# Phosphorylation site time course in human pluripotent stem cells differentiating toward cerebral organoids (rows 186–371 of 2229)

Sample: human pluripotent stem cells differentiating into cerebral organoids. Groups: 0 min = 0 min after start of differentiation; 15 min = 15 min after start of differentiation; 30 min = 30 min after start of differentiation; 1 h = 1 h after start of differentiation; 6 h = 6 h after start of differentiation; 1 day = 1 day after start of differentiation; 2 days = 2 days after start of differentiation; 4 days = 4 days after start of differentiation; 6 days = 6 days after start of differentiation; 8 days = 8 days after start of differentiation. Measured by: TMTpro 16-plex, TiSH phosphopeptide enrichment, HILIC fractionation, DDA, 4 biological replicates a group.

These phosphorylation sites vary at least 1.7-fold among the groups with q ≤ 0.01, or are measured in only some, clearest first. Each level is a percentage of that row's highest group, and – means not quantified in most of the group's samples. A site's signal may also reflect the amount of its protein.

Symbol	Site	Accession	Protein name	0 min	15 min	30 min	1 h	6 h	1 day	2 days	4 days	6 days	8 days
MAP1B	S1501	P46821	Microtubule-associated protein 1B	22	23	23	21	24	25	36	45	68	100
FOXK1	S299	P85037	Forkhead box protein K1	26	28	27	27	28	35	40	88	82	100
EPHB2	S776	P29323	Ephrin type-B receptor 2	29	27	28	26	31	38	53	87	93	100
MSN	S384	P26038	Moesin	32	30	29	30	32	42	49	65	85	100
ZFP91-CNTF	S101	A0A0A6YYC7	E3 ubiquitin-protein ligase ZFP91	31	32	32	32	32	35	44	65	81	100
CTTNBP2	S1524	Q8WZ74	Cortactin-binding protein 2	94	98	99	96	87	100	86	45	30	28
MIA3	S727	Q5JRA6	Transport and Golgi organization protein 1 homolog	98	98	92	100	98	76	43	25	23	22
CENPV	S47	Q7Z7K6	Centromere protein V	35	37	37	38	42	46	54	83	99	100
SHTN1	S384	A0MZ66	Shootin-1	89	100	82	82	88	60	34	27	25	29
TMEM169	S51	Q96HH4	Transmembrane protein 169	27	29	30	30	26	33	41	67	94	100
CDYL	S129	Q9Y232	Chromodomain Y-like protein	24	26	26	24	27	45	79	100	94	88
CDYL	T128	Q9Y232	Chromodomain Y-like protein	24	25	25	23	25	46	84	100	98	87
RIF1	S2196	Q5UIP0	Telomere-associated protein RIF1	100	87	83	93	95	83	73	42	35	29
MAP2	S1653	P11137	Microtubule-associated protein 2	21	21	22	22	22	27	45	57	80	100
ZNF217	S848	O75362	Zinc finger protein 217	70	75	72	67	75	90	100	59	39	33
CDK16	S153	Q00536	Cyclin-dependent kinase 16	26	29	32	30	28	38	45	74	92	100
RHBDF1	S390	Q96CC6	Inactive rhomboid protein 1	30	28	31	31	27	29	33	61	98	100
MAP1B	T1633	P46821	Microtubule-associated protein 1B	26	26	26	25	26	33	41	43	59	100
MAP1B	S937	P46821	Microtubule-associated protein 1B	30	31	30	28	32	38	46	59	71	100
IMUP	S29	Q9GZP8	Immortalization up-regulated protein	98	86	100	93	92	66	41	30	25	26
MARCKS	S170	P29966	Myristoylated alanine-rich C-kinase substrate	11	14	14	18	15	16	22	41	92	100
HECW2	T50	Q9P2P5	E3 ubiquitin-protein ligase HECW2	26	28	30	28	26	34	43	59	76	100
VCX3B	S27	A0A0A0MT50	Variable charge X-linked protein 2	100	94	96	95	92	75	55	38	32	33
JARID2	S331	Q92833	Protein Jumonji	93	89	96	100	81	58	49	39	36	33
C6orf132	S279	Q5T0Z8	Uncharacterized protein C6orf132	92	100	100	100	86	67	53	25	23	23
CLDN6	T202	P56747	Claudin-6	77	84	97	100	69	54	32	22	22	20
EPB41	S709	P11171	Protein 4.1	22	25	25	24	21	33	48	62	100	99
GATAD2A	S137	Q86YP4	Transcriptional repressor p66-alpha	88	97	88	81	100	98	84	35	23	22
MAP1B	S1208	P46821	Microtubule-associated protein 1B	28	29	28	27	30	31	37	42	54	100
TJP2	S244	Q9UDY2	Tight junction protein 2	100	96	94	98	100	81	60	41	34	32
TC2N	S168	Q8N9U0	Tandem C2 domains nuclear protein	98	97	100	100	83	54	32	34	33	39
STMN1	S46	P16949	Stathmin	17	17	17	16	18	20	20	36	52	100
ADD1	S669	P35611	Alpha-adducin	40	39	38	38	36	45	73	100	91	91
SLC16A1	S483	P53985	Monocarboxylate transporter 1	96	98	100	96	96	81	55	38	37	41
MAP2	S1324	P11137	Microtubule-associated protein 2	21	22	22	23	23	30	33	47	76	100
MAP1B	S2072	P46821	Microtubule-associated protein 1B	26	25	28	28	27	35	38	51	63	100
FOXO1	S256	Q12778	Forkhead box protein O1	92	83	91	100	82	54	33	32	32	33
NRG1	S228	F6RJN6	Pro-neuregulin-1, membrane-bound isoform	24	25	25	26	31	61	99	94	100	67
RTN4	S991	Q9NQC3	Reticulon-4	20	19	20	19	19	18	16	21	44	100
DNAJB2	S313	P25686	DnaJ homolog subfamily B member 2	26	24	25	24	23	25	30	41	59	100
PKM	S249	P14618	Pyruvate kinase PKM	31	29	31	29	30	27	36	67	97	100
CDKL5	S543	O76039	Cyclin-dependent kinase-like 5	93	100	99	99	92	79	53	39	35	37
CIRBP	S148	Q14011	Cold-inducible RNA-binding protein	35	34	34	37	41	44	45	65	78	100
BCR	S122	P11274	Breakpoint cluster region protein	100	99	98	96	98	86	64	41	38	38
ZIC3	S204	O60481	Zinc finger protein ZIC 3	98	92	90	90	100	77	39	22	25	32
ERBB2	S1174	P04626	Receptor tyrosine-protein kinase erbB-2	96	90	89	100	74	53	40	28	26	27
RIF1	S2348	Q5UIP0	Telomere-associated protein RIF1	100	95	96	90	85	79	69	44	35	32
MAP1B	T1932	P46821	Microtubule-associated protein 1B	19	20	19	19	19	24	21	46	47	100
C6orf132	S1011	Q5T0Z8	Uncharacterized protein C6orf132	96	100	94	90	96	73	54	39	32	28
KRT18	S7	P05783	Keratin, type I cytoskeletal 18	85	98	99	100	90	76	55	40	36	34
DTNA	S560	Q9Y4J8	Dystrobrevin alpha	45	48	49	48	43	35	24	27	60	100
ARHGEF16	S191	Q5VV41	Rho guanine nucleotide exchange factor 16	100	89	83	87	92	66	43	28	30	41
MARK3	S410	P27448	MAP/microtubule affinity-regulating kinase 3	27	31	30	31	31	36	39	74	93	100
SRRM2	S1796	Q9UQ35	Serine/arginine repetitive matrix protein 2	91	89	100	98	92	70	44	32	28	25
LARP7	S261	Q4G0J3	La-related protein 7	28	29	28	30	31	36	66	92	100	87
CDC25A	S283	P30304	M-phase inducer phosphatase 1	91	93	87	86	100	84	74	50	43	34
SMARCC2	S347	Q8TAQ2	SWI/SNF complex subunit SMARCC2	36	37	38	36	39	46	51	77	79	100
CLDN6	Y200	P56747	Claudin-6	100	85	98	97	83	69	46	32	26	22
NES	S1016	P48681	Nestin	28	29	30	28	31	34	41	83	91	100
TMCC2	S438	O75069	Transmembrane and coiled-coil domains protein 2	21	21	23	22	22	30	42	68	77	100
GPRC5B	S354	Q9NZH0	G-protein coupled receptor family C group 5 member B	96	97	100	99	90	66	41	34	37	44
ARHGAP4	S419	P98171	Rho GTPase-activating protein 4	96	100	97	94	96	77	67	51	40	33
MAP1B	S1785	P46821	Microtubule-associated protein 1B	30	29	30	28	29	35	41	49	61	100
CTNND2	S1076	Q9UQB3	Catenin delta-2	37	38	37	34	37	42	47	75	83	100
ELFN1	S629	P0C7U0	Protein ELFN1	18	19	17	19	19	23	19	50	100	88
ZKSCAN1	S13	P17029	Zinc finger protein with KRAB and SCAN domains 1	27	28	27	27	29	28	31	48	71	100
RSL1D1	T340	O76021	Ribosomal L1 domain-containing protein 1	100	95	92	79	94	83	71	52	43	37
FAM110B	S95	Q8TC76	Protein FAM110B	30	30	29	27	29	34	32	54	97	100
DDX21	S71	Q9NR30	Nucleolar RNA helicase 2	100	98	98	97	97	69	58	37	32	29
HNRNPUL2	T165	Q1KMD3	Heterogeneous nuclear ribonucleoprotein U-like protein 2	45	43	45	45	41	45	54	80	91	100
ANP32A	T15	P39687	Acidic leucine-rich nuclear phosphoprotein 32 family member A	34	35	36	34	35	37	49	66	82	100
DDX21	S121	Q9NR30	Nucleolar RNA helicase 2	98	100	99	99	94	84	72	60	49	42
BABAM1	S29	Q9NWV8	BRISC and BRCA1-A complex member 1	37	39	38	40	43	49	54	81	97	100
NOLC1	S643	Q14978	Nucleolar and coiled-body phosphoprotein 1	92	98	100	95	92	77	70	46	38	33
NEO1	S1299	Q92859	Neogenin	21	19	21	21	17	18	37	73	100	95
PPM1H	T113	Q9ULR3	Protein phosphatase 1H	100	99	96	99	94	69	41	32	41	55
TJP2	S1159	Q9UDY2	Tight junction protein 2	97	97	99	100	96	82	59	40	32	31
LARP7	S265	Q4G0J3	La-related protein 7	25	30	26	27	29	34	68	95	100	96
LRP4	S1887	O75096	Low-density lipoprotein receptor-related protein 4	21	21	22	24	24	35	44	48	64	100
PHF8	S1021	Q9UPP1	Histone lysine demethylase PHF8	37	36	38	42	34	41	53	65	100	100
CRYBG1	S540	Q9Y4K1	Beta/gamma crystallin domain-containing protein 1	100	99	99	98	85	63	42	35	28	29
HOMER3	S256	Q9NSC5	Homer protein homolog 3	33	29	28	27	32	34	54	70	77	100
LARP1	T273	Q6PKG0	La-related protein 1	97	90	100	98	87	60	37	36	34	26
OCIAD1	S108	Q9NX40	OCIA domain-containing protein 1	100	100	100	98	90	86	63	44	43	35
LIMCH1	S169	Q9UPQ0	LIM and calponin homology domains-containing protein 1	73	65	70	64	79	100	71	23	25	27
SPEG	S390	Q15772	Striated muscle preferentially expressed protein kinase	92	89	92	100	87	69	52	39	35	42
MAP2	S1480	P11137	Microtubule-associated protein 2	27	29	28	26	30	36	35	59	77	100
TJP2	S986	Q9UDY2	Tight junction protein 2	89	94	99	100	89	71	54	45	39	39
BCL11A	S86	Q9H165	B-cell lymphoma/leukemia 11A	97	92	92	100	86	54	34	32	32	38
LMO7	S926	Q8WWI1	LIM domain only protein 7	100	97	100	98	89	52	33	33	32	34
NVL	T150	O15381	Nuclear valosin-containing protein-like	100	96	98	82	98	85	76	46	38	33
FAM110B	S173	Q8TC76	Protein FAM110B	26	27	28	29	28	31	33	50	100	89
SEMA6A	T724	Q9H2E6	Semaphorin-6A	96	100	84	92	83	60	41	28	32	37
AEBP2	S371	Q6ZN18	Zinc finger protein AEBP2	99	100	100	96	90	77	60	41	39	33
SARM1	S54	Q6SZW1	NAD(+) hydrolase SARM1	20	22	22	21	20	21	23	35	58	100
ZNF800	S647	Q2TB10	Zinc finger protein 800	35	36	36	36	36	37	42	52	78	100
NOP2	S732	P46087	28S rRNA (cytosine(4447)-C(5))-methyltransferase	100	100	96	97	100	85	73	53	47	38
CRYBG1	S483	Q9Y4K1	Beta/gamma crystallin domain-containing protein 1	95	99	100	98	86	61	45	37	38	42
VCL	S566	P18206	Vinculin	27	26	28	29	27	25	26	68	96	100
MAP7	S365	Q14244	Ensconsin	89	95	96	100	85	67	47	37	36	39
MAP2	S1353	P11137	Microtubule-associated protein 2	38	37	38	36	43	58	45	72	96	100
PLXDC2	S506	Q6UX71	Plexin domain-containing protein 2	32	31	32	32	29	40	63	70	75	100
PRKAA1	T490	Q13131	5'-AMP-activated protein kinase catalytic subunit alpha-1	38	37	35	37	40	46	52	59	78	100
AFDN	S1799	P55196	Afadin	22	22	25	27	22	35	45	49	88	100
DSG2	T784	Q14126	Desmoglein-2	87	90	99	100	89	75	57	35	29	37
MAP1B	S1427	P46821	Microtubule-associated protein 1B	26	29	28	27	26	31	40	47	64	100
MTCL1	S306	Q9Y4B5	Microtubule cross-linking factor 1	89	90	88	88	90	100	86	53	34	33
ENAH	S506	Q8N8S7	Protein enabled homolog	90	84	83	86	91	72	100	28	23	22
LMNA	S22	P02545	Prelamin-A/C	100	90	91	99	92	65	50	40	35	35
NEO1	S1148	Q92859	Neogenin	20	24	21	28	16	19	46	59	100	98
SEMA6A	S698	Q9H2E6	Semaphorin-6A	92	93	95	100	83	70	47	32	37	45
C6orf132	S373	Q5T0Z8	Uncharacterized protein C6orf132	90	100	97	97	74	57	50	40	33	30
BICD1	S593	Q96G01	Protein bicaudal D homolog 1	100	91	90	88	86	63	54	30	38	53
NOL4L	S130	Q96MY1	Nucleolar protein 4-like	37	39	42	40	39	41	47	72	94	100
SAMHD1	T592	Q9Y3Z3	Deoxynucleoside triphosphate triphosphohydrolase SAMHD1	91	90	100	92	87	81	43	42	33	33
PRDM2	S643	Q13029	PR domain zinc finger protein 2	38	38	40	40	39	48	67	85	89	100
RIF1	S782	Q5UIP0	Telomere-associated protein RIF1	99	100	97	93	95	87	74	48	44	37
RASSF2	S145	P50749	Ras association domain-containing protein 2	26	28	26	28	28	27	31	57	93	100
LRIG1	T917	Q96JA1	Leucine-rich repeats and immunoglobulin-like domains protein 1	100	97	89	91	98	85	66	34	31	28
YAP1	S164	P46937	Transcriptional coactivator YAP1	32	32	33	30	38	44	55	75	86	100
SLC39A10	T540	Q9ULF5	Zinc transporter ZIP10	34	32	30	32	37	42	46	69	77	100
ERBB2	T1166	P04626	Receptor tyrosine-protein kinase erbB-2	93	91	88	92	100	84	56	40	36	42
MAP2	S1790	P11137	Microtubule-associated protein 2	22	20	23	22	22	23	30	100	66	92
RRBP1	T235	Q9P2E9	Ribosome-binding protein 1	99	99	100	94	86	73	63	37	36	33
PFKFB3	S461	Q16875	6-phosphofructo-2-kinase/fructose-2,6-bisphosphatase 3	31	31	30	35	37	39	50	93	100	69
ORC1	S287	Q13415	Origin recognition complex subunit 1	95	85	85	90	100	71	56	40	40	36
AKAP1	S429	Q92667	A-kinase anchor protein 1, mitochondrial	91	98	95	95	100	91	69	42	40	37
SSBP4	S341	Q9BWG4	Single-stranded DNA-binding protein 4	40	38	40	41	39	50	68	88	90	100
ZKSCAN8	S12	Q15776	Zinc finger protein with KRAB and SCAN domains 8	38	40	42	41	39	46	60	78	88	100
PPP1R1B	S102	Q9UD71	Protein phosphatase 1 regulatory subunit 1B	97	94	100	97	94	84	60	48	39	39
VIM	S42	P08670	Vimentin	25	27	29	26	23	39	63	70	84	100
CDC6	S54	Q99741	Cell division control protein 6 homolog	100	97	96	100	89	64	40	26	32	24
PPP1R13B	S566	Q96KQ4	Apoptosis-stimulating of p53 protein 1	100	88	89	92	89	61	41	29	38	50
ZNF711	S459	Q9Y462	Zinc finger protein 711	42	40	42	42	43	39	48	65	82	100
PLCL2	S17	Q9UPR0	Inactive phospholipase C-like protein 2	96	99	99	100	100	83	47	25	24	26
MTCL1	S1661	Q9Y4B5	Microtubule cross-linking factor 1	84	81	69	69	94	100	81	38	33	35
CTNND2	S1065	Q9UQB3	Catenin delta-2	38	37	36	36	38	44	54	85	90	100
CARMIL2	S1381	Q6F5E8	Capping protein, Arp2/3 and myosin-I linker protein 2	98	97	100	92	91	76	57	38	31	27
BARHL1	S19	Q9BZE3	BarH-like 1 homeobox protein	5	5	5	5	4	7	14	38	65	100
ZNF622	S143	Q969S3	Cytoplasmic 60S subunit biogenesis factor ZNF622	100	97	93	92	97	81	66	50	48	41
MAP1B	S1256	P46821	Microtubule-associated protein 1B	29	31	31	30	31	37	44	65	65	100
CSDE1	S516	O75534	Cold shock domain-containing protein E1	99	99	100	98	94	50	36	29	28	26
MAP7D1	S112	Q3KQU3	MAP7 domain-containing protein 1	36	35	33	35	35	41	64	100	92	95
TARS1	S8	P26639	Threonine--tRNA ligase 1, cytoplasmic	95	100	100	95	96	79	60	42	41	39
BCORL1	S1192	Q5H9F3	BCL-6 corepressor-like protein 1	21	26	28	25	27	47	68	100	70	52
PLCL2	S1113	Q9UPR0	Inactive phospholipase C-like protein 2	96	95	98	100	95	92	70	41	39	40
RSL1D1	S361	O76021	Ribosomal L1 domain-containing protein 1	98	98	100	100	93	81	75	65	53	47
KHDRBS1	S20	Q07666	KH domain-containing, RNA-binding, signal transduction-associated protein 1	33	43	44	48	47	48	52	85	91	100
MAPT	S519	P10636	Microtubule-associated protein tau	26	24	28	27	23	21	21	30	51	100
HLCS	S79	P50747	Biotin--protein ligase	34	29	34	40	33	40	61	87	100	94
MAP1B	S1915	P46821	Microtubule-associated protein 1B	22	24	23	22	24	30	36	42	57	100
WDR75	S796	Q8IWA0	WD repeat-containing protein 75	96	100	100	98	97	92	83	56	44	36
ZNF148	S665	Q9UQR1	Zinc finger protein 148	41	43	43	40	42	46	53	80	87	100
ARHGEF16	S174	Q5VV41	Rho guanine nucleotide exchange factor 16	98	100	98	93	91	70	56	36	40	53
JARID2	T209	Q92833	Protein Jumonji	78	100	94	98	75	55	39	23	23	22
MAP7	T184	Q14244	Ensconsin	94	100	97	96	95	76	50	34	33	50
MIS18BP1	S110	Q6P0N0	Mis18-binding protein 1	100	89	89	97	91	85	79	50	41	35
ZFP91-CNTF	S103	A0A0A6YYC7	E3 ubiquitin-protein ligase ZFP91	37	36	37	38	37	39	50	68	85	100
PDCD4	S94	Q53EL6	Programmed cell death protein 4	41	41	42	40	38	42	49	76	82	100
MAP1B	S992	P46821	Microtubule-associated protein 1B	37	37	38	40	38	47	62	76	80	100
PHACTR4	S176	Q8IZ21	Phosphatase and actin regulator 4	39	46	51	51	42	56	70	85	100	92
LMO7	S1129	Q8WWI1	LIM domain only protein 7	92	93	99	100	90	67	45	39	40	39
EIF2AK3	S1096	Q9NZJ5	Eukaryotic translation initiation factor 2-alpha kinase 3	99	100	100	90	92	71	54	43	47	52
SIRT1	S569	Q96EB6	NAD-dependent protein deacetylase sirtuin-1	92	98	100	90	94	76	70	51	44	37
RSL1D1	T401	O76021	Ribosomal L1 domain-containing protein 1	95	84	82	100	80	69	64	45	42	36
MAP7	S315	Q14244	Ensconsin	90	100	98	97	79	58	49	36	35	39
LYN	S13	P07948	Tyrosine-protein kinase Lyn	77	97	96	100	90	66	49	35	30	29
MIS18BP1	T653	Q6P0N0	Mis18-binding protein 1	99	95	97	98	100	87	83	51	40	39
EPB41L1	S510	Q9H4G0	Band 4.1-like protein 1	22	22	22	26	22	30	69	100	74	76
H1-5	S105	P16401	Histone H1.5	38	37	37	35	44	52	67	89	95	100
TLE4	S208	Q04727	Transducin-like enhancer protein 4	41	42	43	41	48	65	90	100	85	82
FARP1	S433	Q9Y4F1	FERM, RhoGEF and pleckstrin domain-containing protein 1	43	43	44	45	40	43	55	69	85	100
DIAPH3	S1093	Q9NSV4	Protein diaphanous homolog 3	94	100	98	100	91	88	74	49	41	41
SORBS2	S299	O94875	Sorbin and SH3 domain-containing protein 2	92	96	99	100	90	87	54	34	40	45
SYT7	T58	O43581	Synaptotagmin-7	96	100	94	89	89	59	40	28	31	46
PXK	S448	Q7Z7A4	PX domain-containing protein kinase-like protein	22	23	22	28	26	27	41	62	83	100
MELK	S529	Q14680	Maternal embryonic leucine zipper kinase	95	100	97	92	97	89	74	54	44	39
PRRT2	S238	Q7Z6L0	Proline-rich transmembrane protein 2	31	31	27	29	38	46	52	71	93	100
ATP2B1	S1155	P20020	Plasma membrane calcium-transporting ATPase 1	39	39	41	42	39	50	74	92	94	100
VASH1	S331	Q7L8A9	Tubulinyl-Tyr carboxypeptidase 1	28	28	29	27	29	38	59	63	77	100
TRIOBP	S882	Q9H2D6	TRIO and F-actin-binding protein	100	95	93	98	95	79	59	32	41	63
SEMA6A	S694	Q9H2E6	Semaphorin-6A	92	92	100	99	89	65	57	36	45	52
WRNIP1	T116	Q96S55	ATPase WRNIP1	41	35	33	42	38	40	46	56	81	100
TCOF1	T1270	Q13428	Treacle protein	100	97	95	100	97	97	88	59	51	43
CNKSR2	T809	Q8WXI2	Connector enhancer of kinase suppressor of ras 2	100	96	94	93	94	100	86	44	40	39
MAP2	S1782	P11137	Microtubule-associated protein 2	24	25	24	24	25	29	35	84	72	100